## Protein abundance in Arabidopsis thaliana roots after 24 h of mannitol or NaCl stress

Roots of 21-day-old Arabidopsis thaliana Col-0 seedlings grown in sterile culture were harvested after 24 h on control half-strength MS medium, or on medium containing 300 mM mannitol or 150 mM NaCl. Mannitol imposes osmotic stress alone. NaCl adds sodium ion toxicity to the osmotic component, so comparing the two helps separate responses to water deficit from responses specific to salt.

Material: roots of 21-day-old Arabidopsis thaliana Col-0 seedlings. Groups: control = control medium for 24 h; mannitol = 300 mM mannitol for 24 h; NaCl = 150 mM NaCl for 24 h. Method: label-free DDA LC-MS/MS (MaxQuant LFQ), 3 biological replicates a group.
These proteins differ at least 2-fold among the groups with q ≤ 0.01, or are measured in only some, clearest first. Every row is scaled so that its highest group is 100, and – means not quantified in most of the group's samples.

BGAL4 (Beta-galactosidase 4): control = 20, mannitol = 16, NaCl = 100; BXL1 (Beta-D-xylosidase 1): control = 33, mannitol = 41, NaCl = 100; BGAL6 (Beta-galactosidase 6): control = 33, mannitol = 36, NaCl = 100; LTP1 (Non-specific lipid-transfer protein 1): control = 42, mannitol = 45, NaCl = 100; APR3 (5'-adenylylsulfate reductase 3, chloroplastic): control = 100, mannitol = 61, NaCl = 31; At1g21670 (DPP6 amino-terminal domain protein): control = 39, mannitol = 31, NaCl = 100; At4g20830 (Berberine bridge enzyme-like 19): control = 45, mannitol = 56, NaCl = 100; At1g29670 (GDSL esterase/lipase At1g29670): control = 45, mannitol = 56, NaCl = 100; CYP81F4 (Cytochrome P450 81F4): control = 34, mannitol = 100, NaCl = 94; At1g78830 (EP1-like glycoprotein 2): control = 45, mannitol = 49, NaCl = 100; MAM3 (Methylthioalkylmalate synthase 3, chloroplastic): control = 100, mannitol = 66, NaCl = 36; LTP2 (Non-specific lipid-transfer protein 2): control = 41, mannitol = 51, NaCl = 100; AT1G33590 (Leucine-rich repeat (LRR) family protein): control = 45, mannitol = 46, NaCl = 100.

Cell-wall-modifying enzymes, including beta-galactosidases BGAL4 and BGAL6, beta-xylosidase BXL1, a GDSL lipase and a berberine-bridge-like enzyme, peak under NaCl, as do the lipid-transfer proteins LTP1 and LTP2. By contrast, APR3 (sulfate assimilation) and MAM3 (aliphatic glucosinolate chain elongation) are highest in control roots and lowest under NaCl. CYP81F4, which modifies indole glucosinolates, is higher under both stresses than in control roots.